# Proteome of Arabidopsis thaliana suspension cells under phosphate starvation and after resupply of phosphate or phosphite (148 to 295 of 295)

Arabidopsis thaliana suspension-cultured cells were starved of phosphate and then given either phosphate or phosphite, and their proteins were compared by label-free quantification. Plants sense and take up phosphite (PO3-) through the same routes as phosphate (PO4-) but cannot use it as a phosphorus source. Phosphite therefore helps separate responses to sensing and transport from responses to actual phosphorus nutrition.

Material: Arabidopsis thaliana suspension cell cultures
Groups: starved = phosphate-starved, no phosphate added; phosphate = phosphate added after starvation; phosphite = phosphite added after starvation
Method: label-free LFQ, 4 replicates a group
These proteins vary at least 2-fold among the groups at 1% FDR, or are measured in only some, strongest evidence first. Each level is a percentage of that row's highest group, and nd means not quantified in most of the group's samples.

Gene or accession	Accession	Description	starved	phosphate	phosphite
At2g21640	AT2G21640	marker for oxidative stress response protein	100	71	29
At3g05130	AT3G05130	paramyosin-like protein	35	100	81
UGT91C1	Q9LTA3	UDP-glycosyltransferase 91C1	100	35	51
At3g01160	AT3G01160	pre-rRNA-processing ESF1-like protein	33	100	60
APR2	P92981	5'-adenylylsulfate reductase 2, chloroplastic	32	48	100
At4g10480	Q9SZY1	Nascent polypeptide-associated complex subunit alpha-like protein 4	42	100	94
RPL18AC	Q9LUD4	Large ribosomal subunit protein eL20x	45	100	89
RACK1C	Q9LV28	Small ribosomal subunit protein RACK1x	47	100	86
At1g58280	F4IBB2	Phosphoglycerate mutase-like protein 2	100	29	53
PPC3	Q84VW9	Phosphoenolpyruvate carboxylase 3	100	44	64
AOX1C	O22048	Ubiquinol oxidase 1c, mitochondrial	100	30	99
TOZ	Q9LFE2	Protein TORMOZ EMBRYO DEFECTIVE	37	100	89
EXL4	Q9FY71	Protein EXORDIUM-like 4	100	33	45
At5g42850	Q9FMN4	Thioredoxin-like protein Clot	100	51	44
At4g24780/At1g67750	Q9C5M8	Probable pectate lyase 18	24	100	42
PER17	Q9SJZ2	Peroxidase 17	100	52	45
NRPD1	Q9LQ02	DNA-directed RNA polymerase IV subunit 1	77	49	100
AT4G30990	AT4G30990	ARM repeat superfamily protein	36	100	57
GRDP1	Q9ZQ47	Glycine-rich domain-containing protein 1	57	100	41
FDH1	Q9S7E4	Formate dehydrogenase, chloroplastic/mitochondrial	100	49	63
AIG2LA	Q9FIX2	AIG2-like protein A	100	40	56
GSTF9	O80852	Glutathione S-transferase F9	100	44	67
RDM16	Q9C7E7	Protein RDM16	34	100	52
At2g41380	AT2G41380	S-adenosyl-L-methionine-dependent methyltransferases superfamily protein	100	40	47
EHD2	B3LF48	EH domain-containing protein 2	50	100	49
MPP10	Q9FJY5	M phase phosphoprotein 10	36	100	85
AT1G30880	AT1G30880	Uncharacterized protein	36	100	63
AHB1	O24520	Anaerobic nitrite reductase AHB1	100	44	45
AT1G63810	AT1G63810	nucleolar protein	39	100	71
DEGP9	Q9FL12	Protease Do-like 9	35	100	49
BGAL1	Q9SCW1	Beta-galactosidase 1	43	100	59
KAT1	Q8LF48	3-ketoacyl-CoA thiolase 1, peroxisomal	100	37	57
RH13	Q93Y39	DEAD-box ATP-dependent RNA helicase 13	43	95	100
STR4	Q9M158	Rhodanese-like domain-containing protein 4, chloroplastic	100	37	68
SMC4	Q9FJL0	Structural maintenance of chromosomes protein 4	38	100	49
PGIP1	Q9M5J9	Polygalacturonase inhibitor 1	55	100	44
AT3G08030	AT3G08030	DNA-directed RNA polymerase subunit beta (Protein of unknown function%2C DUF642)	98	100	35
At5g52882	AT5G52882	P-loop containing nucleoside triphosphate hydrolases superfamily protein	100	41	29
PORB	P21218	Protochlorophyllide reductase B, chloroplastic	100	44	76
MOS2	Q9C801	Protein MOS2	29	100	43
PPA4	Q9LFF9	Soluble inorganic pyrophosphatase 4	100	43	77
NUCL1	Q9FVQ1	Nucleolin 1	42	100	72
BCB	Q07488	Blue copper protein	39	100	71
At4g25900	AT4G25900	Galactose mutarotase-like superfamily protein	45	100	63
RRP6L2	A9LLI7	Protein RRP6-like 2	45	100	80
AT4G15420	AT4G15420	Ubiquitin fusion degradation UFD1 family protein	43	100	47
ARD3/ARD2	Q8W108	Acireductone dioxygenase 3	100	45	62
At1g33780	AT1G33780	electron transporter%2C putative (DUF179)	100	38	59
At1g63130	Q9CAN0	Pentatricopeptide repeat-containing protein At1g63130, mitochondrial	48	84	100
GASA1	P46689	Gibberellin-regulated protein 1	100	46	37
RPS3AB	Q42262	Small ribosomal subunit protein eS1y	45	100	68
RACK1B	Q9C4Z6	Small ribosomal subunit protein RACK1y	48	100	71
At1g13930	Q9XI93	Nodulin-related protein 2	100	75	41
MAA3	B6SFA4	Probable helicase MAGATAMA 3	31	100	68
At3g16850	AT3G16850	Pectin lyase-like superfamily protein	100	38	62
GSA1	P42799	Glutamate-1-semialdehyde 2,1-aminomutase 1, chloroplastic	100	40	66
CML24	P25070	Calcium-binding protein CML24	44	66	100
At3g62240	AT3G62240	RING/U-box superfamily protein	42	100	76
CMT3	Q94F88	DNA (cytosine-5)-methyltransferase CMT3	47	100	96
At1g15230	AT1G15230	Uncharacterized protein	100	33	33
ERD3	Q94II3	Probable methyltransferase PMT21	49	70	100
RD19A	P43296	Cysteine protease RD19A	100	48	36
HIR3	Q9SRH6	Hypersensitive-induced response protein 3	100	39	47
At2g47250	O22899	Probable pre-mRNA-splicing factor ATP-dependent RNA helicase DEAH3	39	100	52
WDR12	Q9LF27	Ribosome biogenesis protein WDR12 homolog	44	100	85
AT5G61820	AT5G61820	stress up-regulated Nod 19 protein	100	46	38
CHLH	Q9FNB0	Magnesium-chelatase subunit ChlH, chloroplastic	100	40	50
GK-2	Q9M682	Guanylate kinase 2	40	100	86
GPX6	O48646	Probable phospholipid hydroperoxide glutathione peroxidase 6, mitochondrial	100	45	51
RPL19B	Q9LUQ6	Large ribosomal subunit protein eL19z	44	100	64
GSTF2/GSTF3	P46422	Glutathione S-transferase F2	57	43	100
ALEU	Q8H166	Thiol protease aleurain	100	62	44
S-ACP-DES3	Q9LF05	Stearoyl-[acyl-carrier-protein] 9-desaturase 3, chloroplastic	100	37	36
SWA2	F4IDC2	Protein SLOW WALKER 2	33	100	71
At1g10490	Q9XIK4	RNA cytidine acetyltransferase 1	36	100	70
CAD1	Q9CAI3	Probable cinnamyl alcohol dehydrogenase 1	100	43	48
SF1	Q9LU44	Splicing factor-like protein 1	39	100	57
LHT1	Q9FKS8	Lysine histidine transporter 1	33	76	100
PRMT3	Q0WVD6	Probable protein arginine N-methyltransferase 3	49	100	81
RRP45B	Q9M209	Exosome complex component RRP45B	49	100	80
GRXC2	Q9FNE2	Glutaredoxin-C2	100	70	48
YAO	Q9M0V4	U3 snoRNP-associated protein-like YAO	41	100	80
At5g19860	AT5G19860	transmembrane protein%2C putative (Protein of unknown function%2C DUF538)	100	50	42
At5g20600	AT5G20600	ribosomal RNA processing-like protein	34	100	46
At3g51730	AT3G51730	saposin B domain-containing protein	100	nd	40
At5g01210	AT5G01210	HXXXD-type acyl-transferase family protein	100	nd	44
MET1	Q94BS2	Protein MET1, chloroplastic	100	35	46
AT5G50310.1	AT5G50310.1	Galactose oxidase/kelch repeat superfamily protein	44	100	65
AT1G20225.1	AT1G20225.1	Thioredoxin superfamily protein	100	47	75
AT5G57120	AT5G57120	nucleolar/coiled-body phosphoprotein	46	100	59
RPL38A	O22860	Large ribosomal subunit protein eL38z/eL38y	47	100	72
PUX10	Q9M0N1	Plant UBX domain-containing protein 10	48	100	60
CAR8	O49303	Protein C2-DOMAIN ABA-RELATED 8	100	44	60
GSTU24	Q9SHH6	Glutathione S-transferase U24	100	48	54
NRPA2	F4I366	DNA-directed RNA polymerase I subunit 2	46	100	74
At5g13200	Q9LYV6	GEM-like protein 5	47	100	38
XTH24	P24806	Xyloglucan endotransglucosylase/hydrolase protein 24	100	89	46
At4g14360	Q93YV7	Probable methyltransferase PMT3	49	59	100
AT1G69510	AT1G69510	cAMP-regulated phosphoprotein 19-related protein	100	67	46
AT5G11720.1	AT5G11720.1	Glycosyl hydrolases family 31 protein	100	44	83
HDG6	Q9FVI6	Homeobox-leucine zipper protein HDG6	45	100	87
ERD10	P42759	Dehydrin ERD10	61	100	36
AT1G72175	AT1G72175	E3 ubiquitin-protein ligase RNF170-like protein (DUF 1232)	nd	36	100
GSTT1	Q9ZRT5	Glutathione S-transferase T1	100	41	53
AT5G64420.1	AT5G64420.1	DNA polymerase V family	48	100	87
EXPA4/EXPA10/EXPA9/…	O48818	Expansin-A4	77	41	100
RH57	Q84TG1	DEAD-box ATP-dependent RNA helicase 57	nd	100	47
RPS28A	Q9SR73	Small ribosomal subunit protein eS28z/eS28y	49	100	71
AT4G18905	AT4G18905	Transducin/WD40 repeat-like superfamily protein	38	100	62
BAM1	Q9LIR6	Beta-amylase 1, chloroplastic	43	100	45
RD21B	Q9FMH8	Probable cysteine protease RD21B	100	60	38
STR16	Q39129	Thiosulfate sulfurtransferase 16, chloroplastic	100	42	48
AT4G04940	AT4G04940	transducin family protein / WD-40 repeat family protein	39	100	62
CATHB2	Q93VC9	Cathepsin B-like protease 2	100	40	39
NDPK3	O49203	Nucleoside diphosphate kinase III, chloroplastic/mitochondrial	100	47	86
AT2G45730.1	AT2G45730.1	eukaryotic initiation factor 3 gamma subunit family protein	46	100	52
KIN14C/KIN14D	Q07970	Kinesin-like protein KIN-14C	50	100	43
DJ1B	Q9MAH3	Protein DJ-1 homolog B	100	42	43
FHY	Q84MD8	Bifunctional riboflavin kinase/FMN phosphatase	100	46	70
RPL9D	Q9SZX9	Large ribosomal subunit protein uL6x	48	100	75
PAO	Q9FYC2	Pheophorbide a oxygenase, chloroplastic	100	44	58
RPP1A	Q8LCW9	Large ribosomal subunit protein P1w	71	50	100
TOPP6	P48486	Serine/threonine-protein phosphatase PP1 isozyme 6	48	100	85
PFD3	P57741	Prefoldin subunit 3	42	100	61
HS1	Q9LUV2	Stress-response A/B barrel domain-containing protein HS1	100	58	46
At3g21540	AT3G21540	transducin family protein / WD-40 repeat family protein	46	100	88
GSTL3	Q9LZ06	Glutathione S-transferase L3	100	63	48
AT5G03880.1	AT5G03880.1	Thioredoxin family protein	100	49	58
RH10	Q8GY84	DEAD-box ATP-dependent RNA helicase 10	43	100	67
AT5G47860.1	AT5G47860.1	Gut esterase (DUF1350)	100	51	48
BOP1	F4IH25	Ribosome biogenesis protein BOP1 homolog	50	100	77
PNC2	Q8VZS0	Peroxisomal adenine nucleotide carrier 2	100	43	48
RPS7	P92557	Small ribosomal subunit protein uS7m	59	45	100
EIF(ISO)4G2	O82233	Eukaryotic translation initiation factor isoform 4G-2	50	100	76
AT5G05210	AT5G05210	Surfeit locus protein 6	49	100	65
TRXM2	Q9SEU8	Thioredoxin M2, chloroplastic	100	60	45
AT5G54870.1	AT5G54870.1	inositol-1%2C4%2C5-trisphosphate 5-phosphatase	60	100	50
GSTL2	Q9M2W2	Glutathione S-transferase L2, chloroplastic	100	48	67
AT5G50840	AT5G50840	alpha-taxilin-like protein	47	79	100
ACR12	Q9LZ23	ACT domain-containing protein ACR12	100	48	78
GDPD5	Q9C907	Glycerophosphodiester phosphodiesterase GDPD5	100	59	50
MOS11	Q9LZ08	Protein MODIFIER OF SNC1 11	100	54	49
TOP2	P30182	DNA topoisomerase 2	48	100	46
APT1	P31166	Adenine phosphoribosyltransferase 1, chloroplastic	100	51	49
At1g65030	AT1G65030	Transducin/WD40 repeat-like superfamily protein	48	100	66
At3g06610	AT3G06610	DNA-binding enhancer protein-like protein	64	100	48
EMB514	Q8L557	Protein EMBRYO DEFECTIVE 514	48	100	69
APY1	Q9SQG2	Apyrase 1	49	100	76